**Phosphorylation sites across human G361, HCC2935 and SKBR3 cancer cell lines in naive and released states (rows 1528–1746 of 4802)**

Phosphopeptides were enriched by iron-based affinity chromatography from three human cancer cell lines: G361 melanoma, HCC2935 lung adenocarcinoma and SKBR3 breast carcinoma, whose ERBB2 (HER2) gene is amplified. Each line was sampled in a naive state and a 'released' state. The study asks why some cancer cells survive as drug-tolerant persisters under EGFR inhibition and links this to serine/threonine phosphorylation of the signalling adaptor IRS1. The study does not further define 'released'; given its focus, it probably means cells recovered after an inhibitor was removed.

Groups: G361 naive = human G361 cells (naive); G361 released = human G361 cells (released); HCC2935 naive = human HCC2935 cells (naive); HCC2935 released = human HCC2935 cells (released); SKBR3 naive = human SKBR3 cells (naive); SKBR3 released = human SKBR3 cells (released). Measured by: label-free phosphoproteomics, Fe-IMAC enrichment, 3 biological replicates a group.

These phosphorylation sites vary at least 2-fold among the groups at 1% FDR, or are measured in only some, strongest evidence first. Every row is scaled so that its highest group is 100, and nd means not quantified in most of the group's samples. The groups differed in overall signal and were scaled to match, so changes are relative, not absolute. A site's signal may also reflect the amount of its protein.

| Symbol | Site | Protein id | G361 naive | G361 released | HCC2935 naive | HCC2935 released | SKBR3 naive | SKBR3 released |
| --- | --- | --- | --- | --- | --- | --- | --- | --- |
| GPATCH8 | S758 | Q9UKJ3 | 100 | 91 | 32 | 27 | 28 | 22 |
| SP100 | S18 | P23497 | 100 | 35 | nd | nd | nd | 12 |
| GORASP2 | T225 | Q9H8Y8 | 21 | 22 | 64 | 100 | 22 | 32 |
| TP53BP1 | S265 | Q12888 | 100 | 94 | 57 | 67 | 36 | 33 |
| LMNA | S390 | P02545 | 100 | 76 | 30 | 31 | 29 | 34 |
| PTK2 | S722 | Q05397 | nd | 100 | nd | nd | 22 | 17 |
| OSBPL3 | S410 | Q9H4L5 | nd | 12 | 100 | 75 | 32 | 32 |
| AHNAK | S3426 | Q09666 | 22 | 18 | 100 | 82 | 60 | 44 |
| HUWE1 | S3127 | Q7Z6Z7 | 27 | 30 | 83 | 100 | 44 | 32 |
| FTSJ3 | S584 | Q8IY81 | 72 | 71 | 30 | 29 | 100 | 71 |
| EIF5B | S66 | O60841 | 100 | 91 | 22 | nd | 43 | 39 |
| PHKB | S700 | Q93100 | 13 | 16 | nd | 85 | 81 | 100 |
| RTKN | S220 | Q9BST9 | 26 | 30 | 69 | 100 | 75 | 63 |
| PAK2 | S197 | Q13177 | nd | 20 | 51 | 47 | 100 | 86 |
| BAZ1B | S158 | Q9UIG0 | 96 | 100 | 37 | 16 | 39 | 67 |
| DYNC1LI1 | S421 | Q9Y6G9 | 31 | 32 | 26 | nd | 100 | 78 |
| PFKFB2 | S466 | O60825 | 28 | 27 | 58 | 95 | 74 | 100 |
| GAB1 | S419 | Q13480 | 23 | 19 | 17 | 29 | 87 | 100 |
| HSP90B1 | S306 | P14625 | 25 | 30 | 56 | 94 | 94 | 100 |
| KDM2A | T550 | Q9Y2K7 | nd | 13 | 32 | 52 | nd | 100 |
| LIMA1 | S726 | Q9UHB6 | 13 | nd | 23 | 38 | 97 | 100 |
| MACF1 | S4496 | Q9UPN3 | 63 | 64 | 100 | 84 | 19 | 25 |
| ARVCF | S267 | O00192 | 21 | 19 | 100 | nd | 26 | 17 |
| ZNF740 | S44 | Q8NDX6 | 92 | 100 | 30 | 33 | 69 | 77 |
| MKI67 | S1636 | P46013 | 27 | 23 | 96 | 56 | 100 | 91 |
| HEBP2 | S181 | Q9Y5Z4 | 19 | nd | 64 | nd | 93 | 100 |
| EIF4G1 | S1231 | Q04637 | 44 | 38 | nd | nd | 100 | 63 |
| MAP3K20 | S633 | Q9NYL2 | 29 | 35 | 86 | 100 | nd | 18 |
| MAP1B | S1785 | P46821 | 20 | 19 | 100 | nd | nd | nd |
| MED14 | S1128 | O60244 | 95 | 100 | 22 | nd | 15 | 20 |
| ESF1 | S694 | Q9H501 | 100 | 97 | 27 | 38 | 83 | 91 |
| BAG6 | S973 | P46379 | 45 | 40 | 77 | 100 | 28 | 32 |
| PROSER2 | S43 | Q86WR7 | 19 | 22 | 72 | nd | 100 | 92 |
| ASAP1 | S843 | Q9ULH1 | 100 | 100 | nd | nd | 11 | 10 |
| NEO1 | S1194 | Q92859 | 20 | nd | 55 | 100 | nd | 53 |
| MYH14 | T1462 | Q7Z406 | 20 | 18 | 79 | 100 | nd | 56 |
| TOP2B | S1466 | Q02880 | 100 | 35 | 7 | 21 | 24 | 14 |
| HYCC2 | T306 | Q8IXS8 | 21 | 21 | 94 | nd | nd | 100 |
| ZYX | S281 | Q15942 | 31 | 24 | 58 | 53 | 100 | 68 |
| SH3PXD2A | S406 | Q5TCZ1 | 100 | 80 | 37 | 21 | nd | nd |
| TANC2 | S1530 | Q9HCD6 | 18 | 16 | 100 | 44 | nd | nd |
| MAP1B | T1633 | P46821 | 6 | 16 | 92 | 100 | nd | nd |
| RAPH1 | S610 | Q70E73 | 14 | 16 | 100 | 52 | 20 | 10 |
| PKP4 | S447 | Q99569 | 13 | nd | 100 | nd | nd | 75 |
| MARK2 | S633 | Q7KZI7 | nd | nd | 19 | 23 | 100 | 87 |
| SCAMP3 | S76 | O14828 | 29 | 33 | 87 | 100 | 62 | 93 |
| PPP4R2 | S226 | Q9NY27 | 32 | 24 | 46 | 43 | 79 | 100 |
| MPRIP | S1016 | Q6WCQ1 | nd | nd | 100 | 91 | 11 | nd |
| AHNAK | S5110 | Q09666 | 26 | 17 | 54 | 100 | 77 | 45 |
| PIEZO1 | S1646 | Q92508 | 27 | 19 | 100 | 83 | 54 | 71 |
| RETREG3 | S320 | Q86VR2 | 29 | 32 | 100 | 95 | 7 | 16 |
| HSPH1 | S809 | Q92598 | 92 | 100 | 30 | 27 | 36 | 40 |
| GLI4 | S86 | P10075 | 100 | 88 | 55 | 59 | 17 | nd |
| KIAA1671 | T600 | Q9BY89 | nd | 17 | nd | 100 | 42 | 32 |
| SHMT2 | S266 | P34897 | 100 | 85 | nd | nd | 14 | nd |
| RETREG2 | S379 | Q8NC44 | 22 | 21 | nd | nd | 73 | 100 |
| STX4 | S208 | Q12846 | 35 | 17 | 79 | 100 | 54 | 52 |
| PPFIA1 | S668 | Q13136 | 33 | 28 | 78 | 88 | 100 | 90 |
| MRTO4 | S80 | Q9UKD2 | 100 | 70 | 24 | 20 | 26 | 21 |
| JOSD1 | S15 | Q15040 | 19 | nd | nd | 100 | 52 | 49 |
| WDR44 | S561 | Q5JSH3 | 24 | 15 | 62 | 100 | 27 | 16 |
| CLASP1 | T711 | Q7Z460 | 76 | 100 | 25 | 27 | 19 | nd |
| NEDD4L | S479 | Q96PU5 | 58 | 100 | 5 | nd | nd | nd |
| CCNE1 | S387 | P24864 | nd | 100 | 13 | nd | nd | nd |
| ZNF362 | S410 | Q5T0B9 | 100 | 95 | 99 | nd | 19 | nd |
| SASH1 | S407 | O94885 | 100 | 100 | 28 | 38 | 79 | 93 |
| CDK12 | S681 | Q9NYV4 | nd | nd | nd | nd | 11 | 100 |
| SPIRE1 | S387 | Q08AE8 | 100 | 88 | 27 | 32 | 22 | 22 |
| MAP1B | S1443 | P46821 | 19 | 21 | 100 | 77 | nd | nd |
| UFD1 | S299 | Q92890 | 25 | 23 | 38 | 54 | 75 | 100 |
| MCM2 | S139 | P49736 | 33 | 26 | 100 | 79 | 29 | 27 |
| ALKBH5 | S361 | Q6P6C2 | 28 | 20 | 87 | 100 | 43 | 36 |
| PRAG1 | T632 | Q86YV5 | nd | nd | 74 | 100 | nd | 15 |
| CRIP2 | S195 | P52943 | nd | nd | nd | 14 | 65 | 100 |
| ESYT2 | S691 | A0FGR8 | 27 | 100 | 9 | 33 | 82 | 62 |
| SLK | S372 | Q9H2G2 | nd | 8 | 100 | 73 | 29 | 30 |
| CDC14A | S583 | Q9UNH5 | nd | 15 | 45 | 29 | 100 | 76 |
| RPL12 | S126 | P30050 | 99 | 100 | nd | nd | 22 | nd |
| ARHGAP32 | S952 | A7KAX9 | 19 | 20 | 88 | nd | 100 | 97 |
| GPHN | S188 | Q9NQX3 | 24 | 11 | 22 | nd | 100 | 32 |
| ARF4 | S147 | P18085 | 100 | 94 | nd | nd | 16 | nd |
| CRYBG3 | S1280 | Q68DQ2 | 31 | 26 | 100 | 84 | 37 | 31 |
| CALD1 | S759 | Q05682 | 86 | 100 | 11 | 26 | 11 | nd |
| HNRNPA3 | S358 | P51991 | 100 | 97 | 100 | 87 | 27 | 35 |
| DENND4C | S1278 | Q5VZ89 | nd | nd | 23 | 23 | 96 | 100 |
| FANCI | S407 | Q9NVI1 | nd | 100 | 23 | 18 | nd | 66 |
| TMPO | S67 | P42166 | 24 | 49 | 32 | 19 | 100 | 99 |
| PABIR1 | S76 | Q96E09 | 100 | 75 | 68 | 67 | 29 | 39 |
| PPME1 | S243 | Q9Y570 | 23 | 30 | 100 | 89 | 61 | nd |
| EEF2 | S502 | P13639 | 100 | 90 | nd | nd | 30 | 28 |
| KRT19 | S395 | P08727 | 8 | nd | 66 | 30 | 100 | 52 |
| ARL6IP4 | S148 | Q66PJ3 | 29 | 37 | 46 | 48 | 98 | 100 |
| SLC12A2 | T230 | P55011 | nd | 12 | 46 | 100 | nd | nd |
| CCDC6 | S323 | Q16204 | nd | 17 | 79 | 48 | 100 | 92 |
| TACC3 | T59 | Q9Y6A5 | 22 | 15 | nd | nd | nd | 100 |
| PRR5 | S11 | P85299 | 84 | 100 | 27 | 24 | nd | nd |
| NAV2 | S1280 | Q8IVL1 | nd | 100 | 28 | 30 | 17 | nd |
| PTDSS1 | S442 | P48651 | 53 | 100 | 10 | 9 | 15 | 23 |
| FNBP1L | S488 | Q5T0N5 | 16 | 12 | 17 | 28 | 71 | 100 |
| ACTB/ACTG1 | T203 | P60709 | nd | 18 | 93 | 100 | 44 | nd |
| RBL1 | S988 | P28749 | 30 | 27 | 94 | nd | 100 | nd |
| IRF3 | S175 | Q14653 | nd | 24 | nd | 21 | 100 | 55 |
| WDR44 | S50 | Q5JSH3 | 44 | 43 | 92 | 100 | 31 | 36 |
| HELZ2 | S585 | Q9BYK8 | 100 | 85 | 23 | 32 | nd | nd |
| TJP1 | S280 | Q07157 | 14 | 9 | 89 | 100 | nd | nd |
| CBLB | S634 | Q13191 | nd | 15 | 100 | 86 | nd | nd |
| HJURP | S473 | Q8NCD3 | 28 | 33 | 100 | 84 | 39 | 26 |
| PALM | T154 | O75781 | 86 | 100 | nd | 24 | nd | nd |
| DENND4C | S968 | Q5VZ89 | nd | 20 | 44 | nd | 100 | 89 |
| KRI1 | S136 | Q8N9T8 | 87 | 100 | 27 | 23 | 27 | 23 |
| EPB41L1 | S378 | Q9H4G0 | nd | nd | 66 | 100 | 20 | 31 |
| EHBP1L1 | S310 | Q8N3D4 | 100 | 77 | nd | nd | 27 | 29 |
| SPECC1L | S384 | Q69YQ0 | 18 | 14 | 64 | 49 | 59 | 100 |
| FBXL20 | S421 | Q96IG2 | 11 | nd | nd | nd | 100 | 91 |
| MYO5A | S1652 | Q9Y4I1 | 100 | 72 | 18 | 20 | 15 | 16 |
| PHF3 | S1642 | Q92576 | 100 | 81 | 27 | 25 | 37 | 29 |
| ARHGAP45 | S569 | Q92619 | 85 | 100 | 11 | nd | nd | nd |
| KLC2 | S445 | Q9H0B6 | 23 | 25 | 100 | 88 | nd | 59 |
| MTA2 | T534 | O94776 | 25 | 28 | nd | 32 | 89 | 100 |
| SPIRE2 | S442 | Q8WWL2 | 97 | 92 | 61 | 100 | 26 | nd |
| MKI67 | S374 | P46013 | 24 | nd | 79 | 57 | 84 | 100 |
| FAM13A | S856 | O94988 | nd | 17 | nd | 79 | 100 | 86 |
| SNRNP70 | S226 | P08621 | 100 | 86 | 36 | 37 | 37 | 33 |
| CEP170B | S1199 | Q9Y4F5 | 27 | nd | 100 | 95 | 22 | 38 |
| CUL9 | S1457 | Q8IWT3 | nd | 100 | nd | 95 | 22 | nd |
| ASPM | S425 | Q8IZT6 | 19 | 19 | nd | nd | nd | 100 |
| MKI67 | T1233 | P46013 | 25 | 22 | 73 | nd | 100 | 82 |
| CHD4 | S515 | Q14839 | 100 | 82 | 46 | 11 | 49 | 68 |
| ADD1 | S12 | P35611 | 93 | 100 | 34 | nd | 27 | 20 |
| ERCC6 | S158 | Q03468 | 28 | 26 | 69 | 44 | 68 | 100 |
| MAP1B | S561 | P46821 | 27 | 24 | 65 | 100 | nd | nd |
| TNKS1BP1 | S672 | Q9C0C2 | 30 | 29 | 81 | 100 | 69 | 59 |
| SIPA1L1 | S208 | O43166 | nd | 19 | 100 | nd | 32 | 43 |
| BAIAP2L1 | S261 | Q9UHR4 | 22 | 19 | 100 | 73 | 75 | 65 |
| SHROOM3 | S443 | Q8TF72 | 8 | 9 | 100 | 89 | nd | 75 |
| SIPA1L1 | S1528 | O43166 | 31 | 23 | 100 | 87 | 49 | 53 |
| NHERF1 | S2 | O14745 | nd | nd | nd | 23 | 88 | 100 |
| PPFIBP1 | S579 | Q86W92 | 100 | 96 | 35 | 71 | 16 | 26 |
| AHNAK | T4564 | Q09666 | nd | 18 | nd | 55 | 67 | 100 |
| CTTN | S426 | Q14247 | 22 | 25 | 37 | 61 | 76 | 100 |
| RRP1B | S513 | Q14684 | 99 | 100 | 26 | nd | 64 | 75 |
| CLSPN | S1289 | Q9HAW4 | 22 | 27 | 67 | 55 | 72 | 100 |
| ARFGAP2 | S368 | Q8N6H7 | 15 | 24 | 48 | 48 | 83 | 100 |
| MAGI3 | S699 | Q5TCQ9 | nd | 8 | 100 | 66 | 70 | 94 |
| MAP7 | S335 | Q14244 | 19 | 15 | nd | nd | 100 | nd |
| EEF2K | S74 | O00418 | 29 | 100 | 21 | 14 | 66 | 68 |
| MCM2 | S27 | P49736 | nd | 37 | 93 | 100 | 23 | 28 |
| PRR11 | T287 | Q96HE9 | 39 | 32 | 100 | 88 | 33 | 26 |
| PKN2 | S583 | Q16513 | 39 | 31 | 82 | 100 | 98 | 96 |
| AFAP1L2 | S796 | Q8N4X5 | nd | nd | 51 | 100 | 22 | nd |
| HDGFL2 | S633 | Q7Z4V5 | 93 | 100 | 43 | 27 | 48 | 29 |
| MAP4 | S280 | P27816 | 100 | 93 | 35 | 37 | 21 | 28 |
| KIFC1 | T359 | Q9BW19 | 19 | nd | nd | 56 | 100 | 99 |
| NUCKS1 | T202 | Q9H1E3 | 34 | 24 | 100 | 89 | nd | 52 |
| SEC16A | T2054 | O15027 | 30 | 29 | 100 | 95 | 79 | 60 |
| GIT1 | S370 | Q9Y2X7 | 17 | nd | nd | 22 | 100 | 76 |
| CLASP2 | S360 | O75122 | 98 | 100 | nd | nd | 16 | nd |
| GNG12 | S26 | Q9UBI6 | 100 | 100 | nd | 35 | nd | 19 |
| SLC12A6 | T1048 | Q9UHW9 | 29 | 25 | 86 | 100 | nd | nd |
| ATAD2 | S141 | Q6PL18 | nd | nd | 11 | 30 | 100 | 72 |
| COBL | S269 | O75128 | 31 | 30 | 78 | 78 | 89 | 100 |
| RBM12B | T640 | Q8IXT5 | 100 | 87 | nd | 57 | 25 | 20 |
| AFF4 | S836 | Q9UHB7 | 35 | 39 | 100 | nd | 27 | 34 |
| UBE4B | S105 | O95155 | 38 | 41 | 23 | 28 | 90 | 100 |
| CRTC3 | S62 | Q6UUV7 | 20 | 21 | 72 | 100 | 40 | 31 |
| H4C1 | S48 | P62805 | 38 | 20 | 52 | 65 | 54 | 100 |
| HSF1 | S363 | Q00613 | 100 | 90 | 29 | 31 | 40 | 39 |
| LMNA | S107 | P02545 | 100 | 96 | 57 | 42 | 29 | 31 |
| EDC4 | S844 | Q6P2E9 | 30 | 29 | 88 | 100 | 30 | 35 |
| RIPK3 | S316 | Q9Y572 | nd | nd | 19 | 24 | 100 | 97 |
| SIRT6 | S303 | Q8N6T7 | 82 | 100 | 28 | 20 | 25 | 30 |
| ARHGEF2 | S886 | Q92974 | 100 | 61 | nd | 23 | 49 | 92 |
| FRYL | T1959 | O94915 | 100 | 91 | 94 | 99 | 29 | 25 |
| MAP1B | T1788 | P46821 | 32 | 11 | 76 | 100 | nd | nd |
| ESAM | S359 | Q96AP7 | nd | nd | 100 | nd | 14 | 18 |
| MAP3K2 | S331 | Q9Y2U5 | 96 | 100 | 18 | nd | nd | 75 |
| KLF3 | S250 | P57682 | 22 | 20 | 100 | 95 | 20 | nd |
| OXSR1 | S427 | O95747 | 62 | nd | 17 | 30 | 100 | 89 |
| SAFB | S604 | Q15424 | 100 | 97 | 27 | 29 | 44 | 28 |
| CGN | S258 | Q9P2M7 | nd | nd | 100 | 31 | 39 | 37 |
| JPH1 | T461 | Q9HDC5 | 21 | 20 | nd | 9 | 32 | 100 |
| LIN9 | T297 | Q5TKA1 | 29 | 32 | 65 | 84 | 97 | 100 |
| TNKS1BP1 | S1073 | Q9C0C2 | nd | 13 | nd | 100 | 40 | 35 |
| PDE4D/PDE4B | S197 | Q08499 | nd | nd | 31 | 26 | 100 | 78 |
| EIF4B | S459 | P23588 | 100 | 27 | 52 | nd | 49 | 77 |
| ACTR10 | S414 | Q9NZ32 | 19 | 21 | 49 | 75 | 93 | 100 |
| TRIP10 | S296 | Q15642 | 52 | 48 | 87 | 100 | 33 | 28 |
| AKTIP | S30 | Q9H8T0 | 18 | 17 | 52 | nd | 92 | 100 |
| UBAP1 | S146 | Q9NZ09 | 37 | 29 | 89 | 94 | 100 | 64 |
| NF1 | T862 | P21359 | nd | 100 | 36 | 32 | 21 | 18 |
| WAPL | S221 | Q7Z5K2 | 100 | 89 | 48 | 49 | 31 | 40 |
| DENND1B | S596 | Q6P3S1 | 23 | 22 | 68 | 100 | nd | nd |
| NCKIPSD | T180 | Q9NZQ3 | 77 | 79 | 25 | 27 | 69 | 100 |
| EEPD1 | S106 and/or S110 | Q7L9B9 | 13 | 22 | 100 | 53 | nd | nd |
| CUL9 | S2436 | Q8IWT3 | 76 | 100 | 85 | 77 | 25 | 24 |
| TACC2 | S749 | O95359 | nd | nd | 23 | 19 | 82 | 100 |
| EPB41 | S712 | P11171 | 100 | 93 | 24 | 24 | nd | nd |
| SLC17A5 | S16 | Q9NRA2 | 96 | 100 | nd | 19 | nd | nd |
| MVB12A | S170 | Q96EY5 | 25 | 15 | 50 | 51 | 100 | 90 |
| TCOF1 | S503 | Q13428 | nd | nd | 29 | 26 | 100 | 75 |
| PHF8 | S1021 | Q9UPP1 | 31 | 28 | 79 | 100 | 86 | 78 |
| MAVS | S165 | Q7Z434 | 10 | 15 | 18 | 18 | 100 | nd |
| TJP3 | S856 | O95049 | nd | nd | 100 | 94 | 29 | 24 |
| RBM33 | S973 | Q96EV2 | 78 | 100 | 39 | 30 | 44 | 30 |
| ARHGAP21 | S1861 | Q5T5U3 | 100 | 93 | 65 | 51 | 39 | 28 |
| MAP1B | T744 | P46821 | 19 | nd | 93 | 100 | nd | nd |
| DCP1B | S275 | Q8IZD4 | 87 | 100 | nd | 24 | 31 | 39 |
| MAP4 | S696 | P27816 | 92 | 100 | 44 | 46 | 29 | 30 |
| VCPIP1 | S997 | Q96JH7 | 88 | 100 | nd | 17 | 28 | 43 |
| SHANK2 | S1661 | Q9UPX8 | nd | nd | 100 | 99 | 26 | 23 |
| CDC42EP4 | S64 | Q9H3Q1 | 100 | 97 | 27 | 35 | 98 | 79 |
| RASAL2 | S641 | Q9UJF2 | 20 | nd | 62 | 100 | 52 | 45 |
| MKI67 | S1207 | P46013 | nd | 20 | 49 | nd | 100 | 65 |
| RBM34 | S14 | P42696 | 25 | 28 | 78 | 100 | 44 | 53 |
| ANKHD1 | S1670 | Q8IWZ3 | 23 | 20 | 86 | 58 | 100 | nd |
| UBL7 | S230 | Q96S82 | 100 | 90 | 43 | 20 | 41 | 64 |
| POLR1G | S285 | O15446 | nd | 32 | nd | 20 | 100 | 95 |
| CEP170 | S359 | Q5SW79 | 100 | 78 | 18 | 40 | nd | nd |
| PCDH1 | S949 | Q08174 | nd | nd | 83 | 100 | 41 | 24 |